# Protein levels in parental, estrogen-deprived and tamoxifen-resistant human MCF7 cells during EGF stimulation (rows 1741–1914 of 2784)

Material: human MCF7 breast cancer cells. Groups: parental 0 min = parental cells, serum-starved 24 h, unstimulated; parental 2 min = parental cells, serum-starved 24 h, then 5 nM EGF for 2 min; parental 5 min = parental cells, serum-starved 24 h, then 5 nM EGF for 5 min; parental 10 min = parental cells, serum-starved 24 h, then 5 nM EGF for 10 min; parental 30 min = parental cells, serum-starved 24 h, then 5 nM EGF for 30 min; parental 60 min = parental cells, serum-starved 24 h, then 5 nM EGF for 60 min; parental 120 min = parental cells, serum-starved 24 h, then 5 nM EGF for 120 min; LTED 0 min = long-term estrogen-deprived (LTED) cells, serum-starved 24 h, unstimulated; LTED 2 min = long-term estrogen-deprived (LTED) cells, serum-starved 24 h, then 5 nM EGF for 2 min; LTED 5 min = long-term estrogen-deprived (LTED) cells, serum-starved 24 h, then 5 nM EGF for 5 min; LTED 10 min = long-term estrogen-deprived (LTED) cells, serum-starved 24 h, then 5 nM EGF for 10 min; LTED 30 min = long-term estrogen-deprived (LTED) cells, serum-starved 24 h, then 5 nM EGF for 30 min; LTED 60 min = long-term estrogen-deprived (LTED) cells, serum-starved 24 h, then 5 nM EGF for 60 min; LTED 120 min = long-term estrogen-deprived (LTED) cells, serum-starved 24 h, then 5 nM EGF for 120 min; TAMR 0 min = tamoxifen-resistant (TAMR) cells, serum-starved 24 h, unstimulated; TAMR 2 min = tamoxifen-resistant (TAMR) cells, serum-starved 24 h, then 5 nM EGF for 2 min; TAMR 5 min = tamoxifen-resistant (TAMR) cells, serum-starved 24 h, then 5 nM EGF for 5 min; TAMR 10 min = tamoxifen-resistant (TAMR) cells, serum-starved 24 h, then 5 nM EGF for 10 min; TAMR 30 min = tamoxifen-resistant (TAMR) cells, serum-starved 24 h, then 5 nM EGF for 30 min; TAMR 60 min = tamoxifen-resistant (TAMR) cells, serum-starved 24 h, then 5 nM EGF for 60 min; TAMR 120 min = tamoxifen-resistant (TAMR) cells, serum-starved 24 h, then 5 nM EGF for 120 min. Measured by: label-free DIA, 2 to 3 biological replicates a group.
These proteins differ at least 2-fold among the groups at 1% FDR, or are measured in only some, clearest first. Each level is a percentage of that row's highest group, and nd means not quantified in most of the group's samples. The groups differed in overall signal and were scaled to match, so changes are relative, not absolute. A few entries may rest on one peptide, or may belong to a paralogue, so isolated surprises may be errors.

gene,accession,protein,parental 0 min,parental 2 min,parental 5 min,parental 10 min,parental 30 min,parental 60 min,parental 120 min,LTED 0 min,LTED 2 min,LTED 5 min,LTED 10 min,LTED 30 min,LTED 60 min,LTED 120 min,TAMR 0 min,TAMR 2 min,TAMR 5 min,TAMR 10 min,TAMR 30 min,TAMR 60 min,TAMR 120 min
NUDT18,Q6ZVK8,8-oxo-dGDP phosphatase NUDT18,91,74,92,99,96,94,100,72,71,77,77,68,77,69,46,40,34,42,48,48,44
IBA57,Q5T440,"Iron-sulfur cluster assembly factor IBA57, mitochondrial",75,76,74,77,74,72,76,50,57,60,56,51,57,53,98,93,100,96,92,90,97
PSMC3IP,Q9P2W1,Homologous-pairing protein 2 homolog,55,56,54,43,43,54,34,99,96,98,88,90,99,100,72,70,52,69,63,75,65
PCNT,O95613,Pericentrin,81,79,79,80,76,73,73,100,90,91,90,88,90,89,60,56,50,55,59,55,59
GPBP1L1,Q9HC44,Vasculin-like protein 1,90,88,92,85,85,100,85,46,30,54,53,50,nd,65,40,33,32,23,44,nd,34
EPHA1,P21709,Ephrin type-A receptor 1,95,100,91,90,87,95,94,56,51,52,55,55,62,60,nd,nd,25,nd,nd,nd,nd
IFT56,A0AVF1,Intraflagellar transport protein 56,85,80,99,94,100,95,91,79,87,88,79,96,84,86,39,48,43,48,53,49,43
TMEM65,Q6PI78,Transmembrane protein 65,61,60,60,57,61,66,60,51,49,55,53,51,55,55,95,100,89,91,90,90,89
POMT1,Q9Y6A1,Protein O-mannosyl-transferase 1,98,100,98,94,91,97,90,50,43,53,49,nd,44,43,60,54,74,56,54,54,55
IRX5,P78411,Iroquois-class homeodomain protein IRX-5,63,69,71,61,68,53,61,26,81,87,83,80,87,100,25,29,42,34,38,30,35
NMNAT1,Q9HAN9,Nicotinamide/nicotinic acid mononucleotide adenylyltransferase 1,49,56,52,57,53,51,56,100,82,80,79,77,79,78,48,52,56,50,50,49,48
NPM1,P06748,Nucleophosmin,71,66,65,63,65,67,61,50,53,47,47,44,45,44,100,92,89,86,87,91,81
WDR76,Q9H967,WD repeat-containing protein 76,44,41,50,47,49,42,51,92,77,100,90,88,95,98,52,54,47,55,51,52,53
ISOC1,Q96CN7,Isochorismatase domain-containing protein 1,97,95,98,94,99,99,100,58,56,56,58,59,54,51,52,51,49,50,50,52,52
NOTCH3,Q9UM47,Neurogenic locus notch homolog protein 3,64,71,63,63,63,64,63,41,44,42,47,44,44,38,72,86,100,89,82,77,93
SPAG5,Q96R06,Sperm-associated antigen 5,93,98,100,94,98,91,88,62,60,64,65,60,61,62,59,56,47,58,51,54,52
PLEKHG2,Q9H7P9,Pleckstrin homology domain-containing family G member 2,29,36,33,32,44,33,40,84,77,83,30,57,79,100,nd,nd,nd,nd,nd,nd,nd
PPP1R2,P41236,Protein phosphatase inhibitor 2,54,49,55,54,54,55,50,100,95,91,91,87,90,92,57,58,57,61,58,57,58
PEX5,P50542,Peroxisomal targeting signal 1 receptor,98,95,98,99,100,98,100,63,60,64,65,64,70,66,56,51,55,52,51,50,48
SAMD11,Q96NU1,Sterile alpha motif domain-containing protein 11,83,73,100,72,74,73,80,14,27,28,18,19,20,13,36,35,25,26,28,24,31
CSNK1D,P48730,Casein kinase I isoform delta,96,97,95,93,97,95,100,65,68,64,66,71,75,70,57,50,56,48,55,51,56
EHHADH,Q08426,Peroxisomal bifunctional enzyme,91,94,99,97,99,98,95,93,89,94,88,92,100,92,53,58,58,47,53,46,57
JAK1,P23458,Tyrosine-protein kinase JAK1,80,86,77,86,79,82,80,87,89,100,95,91,99,96,40,48,26,47,47,nd,57
CARD19,Q96LW7,Caspase recruitment domain-containing protein 19,68,73,67,69,72,62,60,51,52,49,50,49,50,50,93,100,96,87,92,96,95
TSPAN15,O95858,Tetraspanin-15,53,51,48,49,50,56,53,93,82,81,86,87,90,82,80,89,100,88,91,87,97
C6orf89,Q6UWU4,Bombesin receptor-activated protein C6orf89,54,60,58,60,65,57,53,47,55,57,48,53,50,47,100,100,94,94,90,87,88
ERBB4,Q15303,Receptor tyrosine-protein kinase erbB-4,nd,nd,nd,nd,nd,nd,nd,96,81,69,74,92,100,56,nd,5,nd,nd,nd,nd,nd
PLBD1,Q6P4A8,Phospholipase B-like 1,100,76,74,84,83,74,81,nd,nd,nd,nd,nd,nd,nd,60,29,nd,nd,nd,nd,46
COX11,Q9Y6N1,"Cytochrome c oxidase assembly protein COX11, mitochondrial",75,71,79,85,80,83,83,52,56,53,55,57,52,47,79,95,100,99,92,92,97
RNF34,Q969K3,E3 ubiquitin-protein ligase RNF34,71,69,63,64,64,68,62,100,86,88,100,95,97,88,48,46,56,37,47,43,46
TOR2A,Q5JU69,Torsin-2A,64,61,59,55,63,62,55,52,53,50,44,45,52,46,86,83,100,83,90,82,80
COX15,Q7KZN9,Heme A synthase COX15,81,73,88,63,77,74,84,58,58,54,43,49,53,49,77,96,95,100,90,92,87
RAB5A,P20339,Ras-related protein Rab-5A,48,35,44,41,41,48,50,100,91,86,76,92,85,84,52,59,66,57,55,54,51
TUSC3,Q13454,Dolichyl-diphosphooligosaccharide--protein glycosyltransferase subunit TUSC3,41,39,43,43,40,33,33,28,62,97,85,100,94,81,38,41,51,41,37,38,41
ZNF813,Q6ZN06,Zinc finger protein 813,76,nd,68,60,61,nd,67,87,100,nd,5,18,63,83,60,82,70,65,nd,56,57
MEX3A,A1L020,RNA-binding protein MEX3A,99,99,88,89,74,96,100,nd,nd,nd,nd,nd,nd,nd,nd,25,nd,27,65,53,nd
SNX30,Q5VWJ9,Sorting nexin-30,99,87,88,88,100,99,98,66,68,57,65,64,67,66,58,64,67,58,50,59,53
RRAS,P10301,Ras-related protein R-Ras,83,82,85,89,86,80,81,61,50,56,49,52,49,52,85,98,95,98,100,97,89
TDRKH,Q9Y2W6,Tudor and KH domain-containing protein,92,100,90,88,90,94,94,55,54,50,51,55,55,50,77,84,86,77,83,76,79
NDOR1,Q9UHB4,NADPH-dependent diflavin oxidoreductase 1,57,57,51,49,58,50,58,91,87,97,100,100,98,91,44,53,51,60,65,57,58
PDK2,Q15119,"[Pyruvate dehydrogenase (acetyl-transferring)] kinase isozyme 2, mitochondrial",100,97,89,87,93,93,94,57,60,66,59,52,58,57,40,54,75,51,50,47,51
NME2,P22392,Nucleoside diphosphate kinase B,73,68,66,62,58,62,63,47,53,46,44,44,46,49,89,90,88,88,100,87,82
PTPN13,Q12923,Tyrosine-protein phosphatase non-receptor type 13,45,47,49,50,43,47,38,75,95,95,95,94,100,96,48,41,62,41,45,39,52
ESS2,Q96DF8,Splicing factor ESS-2 homolog,93,95,94,100,99,97,81,86,76,78,89,78,87,83,72,54,54,48,48,51,47
MAL2,Q969L2,Protein MAL2,33,34,39,29,32,31,31,80,87,88,72,79,90,77,87,70,100,76,66,85,83
ANGEL2,Q5VTE6,Protein angel homolog 2,90,100,91,95,99,93,89,44,48,59,48,54,46,49,78,64,90,72,67,67,80
ITPR1,Q14643,"Inositol 1,4,5-trisphosphate-gated calcium channel ITPR1",74,63,72,nd,60,54,61,99,90,87,89,94,100,87,53,49,33,41,48,nd,39
CASP4,P49662,Caspase-4,82,98,82,100,86,65,92,nd,nd,nd,22,nd,nd,nd,nd,nd,nd,nd,nd,nd,45
AKAP12,Q02952,A-kinase anchor protein 12,38,33,36,35,30,32,32,100,64,66,88,66,91,93,nd,nd,nd,nd,nd,nd,nd
NDUFAF3,Q9BU61,NADH dehydrogenase [ubiquinone] 1 alpha subcomplex assembly factor 3,46,52,49,52,50,52,49,63,59,56,54,59,56,59,76,81,100,72,71,80,73
TRIM27,P14373,Zinc finger protein RFP,83,78,78,77,76,84,82,84,75,90,97,86,93,100,46,47,59,47,50,38,46
ELL3,Q9HB65,RNA polymerase II elongation factor ELL3,89,70,86,79,87,100,78,nd,nd,nd,nd,nd,nd,16,nd,64,65,nd,nd,nd,62
JUN,P05412,Transcription factor Jun,18,14,15,21,20,25,23,52,50,43,45,62,100,76,30,22,23,26,32,47,41
FIBP,O43427,Acidic fibroblast growth factor intracellular-binding protein,92,83,93,80,94,100,96,88,100,98,98,100,97,84,51,49,51,52,46,47,47
CCDC117,Q8IWD4,Coiled-coil domain-containing protein 117,74,82,77,80,76,70,74,88,96,100,90,94,80,95,55,52,51,47,50,41,48
BSPRY,Q5W0U4,B box and SPRY domain-containing protein,57,56,54,50,51,54,50,84,100,95,95,92,99,97,75,69,65,70,70,68,75
ZFTRAF1,P0DTL6,Zinc finger TRAF-type-containing protein 1,73,73,69,68,66,70,67,95,97,98,100,98,96,87,54,58,56,58,53,49,58
ARHGAP18,Q8N392,Rho GTPase-activating protein 18,46,52,44,39,46,45,50,72,80,92,84,89,88,79,81,82,89,97,86,93,100
PLPP6,Q8IY26,Polyisoprenoid diphosphate/phosphate phosphohydrolase PLPP6,56,48,53,49,45,48,44,93,100,87,84,94,90,79,37,50,67,41,43,46,47
DHFR,P00374,Dihydrofolate reductase,59,58,57,52,61,59,57,96,98,89,88,100,91,93,53,48,37,45,44,50,43
NANP,Q8TBE9,N-acylneuraminate-9-phosphatase,58,64,59,61,59,65,62,93,100,94,96,91,95,95,58,50,56,63,61,69,60
SYT1,P21579,Synaptotagmin-1,39,47,42,40,47,44,43,69,84,94,97,100,92,85,53,48,44,52,38,39,49
TWNK,Q96RR1,Twinkle mtDNA helicase,93,88,90,92,89,91,100,63,55,40,48,49,59,62,77,81,94,73,84,69,73
NDFIP2,Q9NV92,NEDD4 family-interacting protein 2,80,100,87,87,98,86,95,42,84,79,83,73,76,89,33,35,48,37,37,26,36
WDR41,Q9HAD4,WD repeat-containing protein 41,90,97,94,89,97,100,93,53,57,45,47,50,62,47,50,50,49,52,53,53,50
FAM8A1,Q9UBU6,Protein FAM8A1,50,52,54,51,54,53,62,88,83,99,87,98,100,86,44,47,49,49,46,45,48
PTPN9,P43378,Tyrosine-protein phosphatase non-receptor type 9,61,58,57,62,61,62,66,94,100,90,96,95,92,86,47,55,62,54,53,54,57
COQ3,Q9NZJ6,"Ubiquinone biosynthesis O-methyltransferase, mitochondrial",59,59,54,63,59,53,63,51,54,50,53,55,55,56,98,100,98,94,95,94,88
TTC4,O95801,Tetratricopeptide repeat protein 4,77,74,79,81,74,79,76,89,93,94,98,92,92,100,51,51,48,54,53,51,53
SLC46A1,Q96NT5,Proton-coupled folate transporter,90,70,85,84,81,100,78,54,51,63,nd,65,74,69,nd,nd,nd,nd,nd,nd,23
FSD1,Q9BTV5,Fibronectin type III and SPRY domain-containing protein 1,46,50,51,56,55,59,57,53,56,50,53,49,44,56,92,93,89,92,97,100,92
SPICE1,Q8N0Z3,Spindle and centriole-associated protein 1,79,74,75,74,76,75,66,72,98,92,99,96,95,100,42,47,52,43,42,40,41
RAB28,P51157,Ras-related protein Rab-28,28,nd,nd,nd,nd,33,nd,65,63,71,83,53,67,100,22,nd,nd,20,nd,nd,nd
ICOSLG,O75144,ICOS ligand,100,70,99,82,94,99,99,75,60,69,70,50,69,67,51,46,45,55,47,42,51
SMAD4,Q13485,Mothers against decapentaplegic homolog 4,97,95,94,93,96,100,94,51,50,56,50,54,53,56,85,75,76,85,83,77,81
MAN2B2,Q9Y2E5,Epididymis-specific alpha-mannosidase,33,37,36,46,38,35,31,86,82,98,94,88,100,86,48,35,54,38,38,47,39
ADNP2,Q6IQ32,Activity-dependent neuroprotector homeobox protein 2,69,72,70,77,72,72,73,59,53,47,56,51,53,49,84,95,83,99,100,90,91
ISYNA1,Q9NPH2,Inositol-3-phosphate synthase 1,87,92,88,97,85,100,91,55,52,55,55,57,57,57,55,48,56,56,60,65,65
IFRD1,O00458,Interferon-related developmental regulator 1,29,36,33,36,nd,21,nd,62,65,54,95,93,79,100,72,79,43,62,61,58,57
ENTR1,Q96C92,Endosome-associated-trafficking regulator 1,46,54,56,52,46,49,48,91,95,93,88,86,81,100,84,84,82,90,89,84,96
GSKIP,Q9P0R6,GSK3B-interacting protein,70,68,72,65,70,70,69,92,95,94,84,90,100,94,55,46,43,49,49,51,49
TTC38,Q5R3I4,Tetratricopeptide repeat protein 38,90,95,90,67,79,86,100,43,36,nd,37,24,35,25,53,72,69,71,61,49,69
CCNA2,P20248,Cyclin-A2,34,31,38,39,37,42,54,61,100,97,92,97,85,96,37,29,51,29,34,49,34
MTFMT,Q96DP5,"Methionyl-tRNA formyltransferase, mitochondrial",94,93,89,95,100,96,92,51,55,59,51,69,49,45,85,94,83,84,96,88,83
SFXN4,Q6P4A7,Sideroflexin-4,76,70,77,87,75,83,76,46,47,47,47,44,50,50,97,100,97,91,91,92,90
SLC25A22,Q9H936,Mitochondrial glutamate carrier 1,55,60,49,58,55,54,51,69,64,61,65,64,67,65,94,96,100,96,96,95,99
VAT1L,Q9HCJ6,Synaptic vesicle membrane protein VAT-1 homolog-like,nd,nd,nd,nd,nd,nd,nd,34,34,39,37,32,31,31,85,75,78,94,100,97,89
TANGO2,Q6ICL3,Transport and Golgi organization protein 2 homolog,60,62,66,60,68,69,64,89,89,99,100,88,96,99,52,45,49,52,52,57,51
TM7SF2,O76062,Delta(14)-sterol reductase TM7SF2,47,55,56,55,56,58,51,88,93,85,83,100,94,76,40,40,56,41,41,48,43
LSM11,P83369,U7 snRNA-associated Sm-like protein LSm11,66,69,78,73,67,60,73,41,48,60,51,45,49,53,99,98,100,95,87,71,96
MORF4L2,Q15014,Mortality factor 4-like protein 2,56,56,57,56,57,61,60,88,95,80,89,85,87,100,51,44,55,45,51,53,48
KIAA1958,Q8N8K9,Uncharacterized protein KIAA1958,36,40,43,47,31,31,42,39,28,25,62,44,53,54,84,79,100,74,74,64,76
SRGAP3,O43295,SLIT-ROBO Rho GTPase-activating protein 3,28,34,30,30,28,27,29,85,57,62,67,88,88,100,nd,64,nd,nd,44,56,nd
PPP1CC,P36873,Serine/threonine-protein phosphatase PP1-gamma catalytic subunit,70,62,66,60,63,66,72,58,56,57,54,49,59,53,99,90,94,87,92,91,100
KIF16B,Q96L93,Kinesin-like protein KIF16B,87,100,93,96,94,91,93,72,69,66,68,67,67,65,52,50,44,50,50,48,50
PRELID3B,Q9Y3B1,PRELI domain containing protein 3B,50,58,57,61,54,54,65,50,68,79,73,76,81,100,26,33,45,40,44,47,51
SEPTIN5,Q99719,Septin-5,100,79,77,91,86,79,77,62,42,50,55,50,70,73,nd,24,nd,29,nd,nd,nd
RNF167,Q9H6Y7,E3 ubiquitin-protein ligase RNF167,80,100,81,86,79,64,100,38,33,61,62,55,54,59,37,36,51,41,38,28,46
PPCDC,Q96CD2,Phosphopantothenoylcysteine decarboxylase,54,56,54,59,57,53,54,93,100,98,100,94,100,97,52,54,49,55,56,50,53
STK11,Q15831,Serine/threonine-protein kinase STK11,90,84,91,93,94,100,93,75,81,84,75,76,80,74,43,45,81,57,49,47,48
ZYG11B,Q9C0D3,Protein zyg-11 homolog B,63,69,68,72,68,62,68,90,95,98,98,100,97,92,50,51,57,59,60,56,51
PIP5K1C,O60331,Phosphatidylinositol 4-phosphate 5-kinase type-1 gamma,42,41,44,43,42,39,52,100,67,64,65,78,64,63,40,41,50,31,42,31,38
CLTB,P09497,Clathrin light chain B,58,63,54,57,48,53,55,59,60,53,54,58,51,59,100,88,97,95,90,97,91
OXNAD1,Q96HP4,Oxidoreductase NAD-binding domain-containing protein 1,54,55,55,42,52,54,52,89,80,70,69,72,73,67,100,98,94,90,94,89,92
TMED2,Q15363,Transmembrane emp24 domain-containing protein 2,68,68,77,69,75,72,71,61,58,58,56,60,51,49,86,90,100,91,92,95,90
GPT2,Q8TD30,Alanine aminotransferase 2,49,49,55,47,50,50,48,97,84,91,91,83,100,90,52,57,61,51,50,50,53
TFB1M,Q8WVM0,"Dimethyladenosine transferase 1, mitochondrial",55,52,47,51,57,60,56,75,77,65,65,73,69,60,89,100,92,87,97,97,81
VPS37C,A5D8V6,Vacuolar protein sorting-associated protein 37C,47,51,51,51,51,47,49,81,93,96,90,92,89,100,59,60,58,59,59,55,54
ELP5,Q8TE02,Elongator complex protein 5,78,87,79,84,100,72,83,37,39,43,53,32,40,77,nd,15,34,nd,nd,nd,nd
ABCA12,Q86UK0,Glucosylceramide transporter ABCA12,93,82,87,46,100,78,71,nd,nd,nd,nd,nd,nd,nd,nd,nd,nd,10,nd,nd,20
TMEM97,Q5BJF2,Sigma intracellular receptor 2,39,37,41,29,31,36,37,54,56,58,47,63,47,42,64,91,100,97,90,81,85
HSD3B7,Q9H2F3,3 beta-hydroxysteroid dehydrogenase type 7,90,100,93,93,93,96,100,63,68,72,63,75,64,71,40,42,60,40,40,43,38
HLCS,P50747,Biotin--protein ligase,63,61,60,63,62,63,68,88,53,98,95,94,100,94,29,37,32,39,37,60,35
DPY19L4,Q7Z388,Probable C-mannosyltransferase DPY19L4,61,55,71,70,72,73,69,89,75,91,95,100,92,91,40,45,62,50,52,24,43
SIRT3,Q9NTG7,"NAD-dependent protein deacetylase sirtuin-3, mitochondrial",61,57,62,57,58,58,48,70,71,68,72,70,70,66,84,100,87,87,91,92,93
JUND,P17535,Transcription factor JunD,79,74,79,77,70,79,78,86,71,69,100,78,92,99,49,52,40,48,50,44,55
MICAL1,Q8TDZ2,[F-actin]-monooxygenase MICAL1,nd,nd,nd,nd,nd,nd,nd,99,88,77,83,100,80,81,28,72,nd,nd,nd,nd,19
AATF,Q9NY61,Protein AATF,100,87,84,92,78,83,67,62,58,51,45,49,50,43,83,89,87,59,67,67,56
TENT4B,Q8NDF8,Terminal nucleotidyltransferase 4B,94,87,89,85,91,92,88,49,47,41,47,46,45,46,100,92,83,94,89,83,88
CYB561D2,O14569,Transmembrane reductase CYB561D2,89,100,94,91,96,88,82,24,96,83,94,74,89,73,96,91,78,95,91,88,93
IGFBP5,P24593,Insulin-like growth factor-binding protein 5,89,97,100,84,81,66,93,nd,nd,nd,nd,nd,nd,nd,nd,28,nd,29,25,28,28
RBFA,Q8N0V3,"Putative ribosome-binding factor A, mitochondrial",96,96,93,81,91,89,90,41,49,48,44,44,51,50,77,78,100,78,79,80,81
LHPP,Q9H008,Phospholysine phosphohistidine inorganic pyrophosphate phosphatase,63,75,76,70,79,73,74,95,99,99,97,95,91,100,50,45,48,53,50,55,56
LRRC42,Q9Y546,Leucine-rich repeat-containing protein 42,88,92,90,93,92,94,100,52,49,48,52,48,49,53,73,69,66,76,73,71,79
ENDOG,Q14249,"Endonuclease G, mitochondrial",50,51,43,45,42,46,44,58,78,82,81,80,87,82,99,100,98,92,94,97,95
ASF1B,Q9NVP2,Histone chaperone ASF1B,56,53,60,53,53,61,59,95,92,94,83,100,99,82,34,43,39,46,44,48,46
PPDPF,Q9H3Y8,Pancreatic progenitor cell differentiation and proliferation factor,100,79,86,82,77,81,80,67,75,71,67,65,61,64,52,42,59,45,40,38,40
PGS1,Q32NB8,"CDP-diacylglycerol--glycerol-3-phosphate 3-phosphatidyltransferase, mitochondrial",57,59,60,55,57,54,58,57,55,55,56,46,56,50,85,100,93,90,98,91,91
GNPTG,Q9UJJ9,N-acetylglucosamine-1-phosphotransferase subunit gamma,44,53,49,41,44,43,52,22,14,57,nd,100,15,29,57,63,56,47,39,59,52
GGA3,Q9NZ52,ADP-ribosylation factor-binding protein GGA3,78,82,75,85,85,81,78,61,50,53,51,51,51,53,90,93,83,100,94,99,100
UQCRH,P07919,"Cytochrome b-c1 complex subunit 6, mitochondrial",49,49,42,44,45,32,35,57,46,50,51,46,47,44,92,100,82,65,68,65,63
NKAP,Q8N5F7,NF-kappa-B-activating protein,46,53,48,56,44,53,48,99,88,92,88,91,100,98,89,89,90,74,69,86,75
MID2,Q9UJV3,Probable E3 ubiquitin-protein ligase MID2,nd,nd,27,nd,23,22,nd,73,100,47,69,88,55,69,nd,20,36,21,20,28,26
CUEDC1,Q9NWM3,CUE domain-containing protein 1,82,84,65,61,71,75,100,31,50,68,43,54,57,50,27,37,42,36,37,25,42
KDM4A,O75164,Lysine-specific demethylase 4A,80,84,81,83,87,82,80,92,86,89,91,88,100,100,47,44,64,52,51,53,58
QKI,Q96PU8,KH domain-containing RNA-binding protein QKI,57,47,49,53,52,53,48,74,70,62,66,72,66,65,97,81,90,81,91,100,90
SGSM3,Q96HU1,Small G protein signaling modulator 3,66,67,66,67,68,70,69,79,91,94,94,88,100,93,48,43,69,53,55,46,49
PFKFB4,Q16877,"6-phosphofructo-2-kinase/fructose-2,6-bisphosphatase 4",50,47,43,50,45,38,46,64,89,90,91,100,81,89,58,51,42,52,60,55,60
ZNF664,Q8N3J9,Zinc finger protein 664,94,88,100,90,99,85,94,27,41,40,79,42,51,82,24,26,37,27,24,26,33
DTNBP1,Q96EV8,Dysbindin,65,67,68,63,64,67,70,100,92,97,92,94,86,93,48,46,48,47,48,39,47
SAMD8,Q96LT4,Sphingomyelin synthase-related protein 1,60,60,71,81,62,87,63,nd,nd,nd,nd,nd,nd,nd,20,43,32,71,100,nd,74
ACTN4,O43707,Alpha-actinin-4,50,48,49,46,48,48,40,63,67,66,61,54,53,52,84,86,79,91,88,100,89
INIP,Q9NRY2,SOSS complex subunit C,100,95,93,94,98,92,93,55,60,54,53,52,50,53,68,59,66,63,62,61,66
PSMB9,P28065,Proteasome subunit beta type-9,38,37,nd,32,32,nd,24,nd,nd,nd,nd,nd,nd,nd,100,88,94,83,81,77,71
TAF9,Q16594,Transcription initiation factor TFIID subunit 9,100,90,88,89,89,98,89,66,52,53,60,59,71,69,60,54,42,50,49,45,53
IRAK4,Q9NWZ3,Interleukin-1 receptor-associated kinase 4,53,57,55,45,50,52,52,87,95,100,96,94,100,93,67,66,67,69,64,65,68
NEIL2,Q969S2,Endonuclease 8-like 2,87,100,97,100,87,87,93,17,23,39,nd,nd,nd,28,nd,40,nd,nd,nd,nd,nd
HEATR1,Q9H583,HEAT repeat-containing protein 1,100,88,93,97,82,88,89,56,56,52,49,53,47,45,67,85,81,74,78,70,75
BCAP29,Q9UHQ4,B-cell receptor-associated protein 29,53,68,64,62,59,53,63,100,96,92,95,93,78,97,56,58,66,62,47,49,55
CDK16,Q00536,Cyclin-dependent kinase 16,37,41,49,50,47,50,51,64,64,75,69,68,70,74,87,96,69,100,79,100,96
SMTN,P53814,Smoothelin,41,44,41,46,44,42,41,52,44,48,45,47,48,54,96,96,65,93,91,100,94
DCAF15,Q66K64,DDB1- and CUL4-associated factor 15,82,100,95,94,92,100,84,46,93,86,84,92,98,89,50,36,40,43,36,32,47
SDC4,P31431,Syndecan-4,91,93,100,90,86,80,92,41,53,47,49,45,44,51,63,40,32,64,52,49,52
TSPAN6,O43657,Tetraspanin-6,72,100,85,84,93,87,85,50,51,45,51,58,46,42,36,37,51,43,39,38,42
DSCC1,Q9BVC3,Sister chromatid cohesion protein DCC1,55,54,57,55,53,56,55,100,93,81,84,78,84,84,51,48,44,52,57,59,52
ADGRE5,P48960,Adhesion G protein-coupled receptor E5,90,96,96,100,97,89,91,36,39,44,40,41,35,45,63,73,85,69,71,60,68
UQCC3,Q6UW78,Ubiquinol-cytochrome-c reductase complex assembly factor 3,84,78,76,68,65,76,55,44,46,39,27,51,40,31,76,84,100,76,72,74,85
TMEM238,C9JI98,Transmembrane protein 238,70,68,76,86,66,71,63,26,41,13,35,40,38,38,89,90,68,100,100,83,97
FBXL15,Q9H469,F-box/LRR-repeat protein 15,91,89,92,94,94,99,100,91,79,86,84,75,90,81,46,48,60,53,51,54,58
FLOT2,Q14254,Flotillin-2,63,64,66,70,67,69,63,100,95,94,79,86,74,66,65,56,63,43,54,55,33
PRC1,O43663,Protein regulator of cytokinesis 1,50,53,52,51,52,48,53,85,80,86,82,81,80,85,92,100,79,97,94,88,95
NF2,P35240,Merlin,73,70,70,67,68,62,76,93,91,99,85,98,96,100,48,52,58,54,58,62,53
NTAN1,Q96AB6,Protein N-terminal asparagine amidohydrolase,92,86,97,92,100,87,100,57,60,54,52,57,60,65,49,53,47,59,58,57,49
ZNF106,Q9H2Y7,Zinc finger protein 106,85,100,94,96,99,90,93,43,45,52,54,50,60,54,45,47,57,44,44,55,49
SS18L1,O75177,Calcium-responsive transactivator,71,87,75,76,76,73,83,58,50,49,42,41,35,44,93,90,100,76,82,86,86
SIGMAR1,Q99720,Sigma non-opioid intracellular receptor 1,76,80,78,69,100,88,90,47,41,43,40,43,45,38,77,89,100,88,83,93,80
CDAN1,Q8IWY9,Codanin-1,99,97,95,97,95,100,97,77,72,72,76,75,78,72,61,55,54,54,46,50,52
CHID1,Q9BWS9,Chitinase domain-containing protein 1,46,50,53,52,52,48,52,46,47,51,53,46,45,48,96,95,97,98,100,95,93
PPAN,Q9NQ55,Suppressor of SWI4 1 homolog,91,74,83,72,67,75,66,49,49,53,45,50,45,40,100,100,77,78,79,70,62
LANCL2,Q9NS86,LanC-like protein 2,82,91,95,88,94,85,99,51,53,52,54,56,52,47,80,85,90,98,100,94,93
RPAP2,Q8IXW5,Putative RNA polymerase II subunit B1 CTD phosphatase RPAP2,93,74,87,100,86,77,100,51,59,50,45,51,47,56,40,43,51,39,35,30,34
VRK3,Q8IV63,Serine/threonine-protein kinase VRK3,73,76,75,75,76,82,78,100,94,96,91,94,94,99,51,61,62,48,58,57,54
RFTN1,Q14699,Raftlin,nd,nd,nd,nd,nd,nd,nd,100,99,86,91,98,91,88,40,49,42,48,44,44,43
KIDINS220,Q9ULH0,Kinase D-interacting substrate of 220 kDa,63,59,59,65,60,61,66,100,100,100,92,96,95,94,50,48,56,46,48,48,51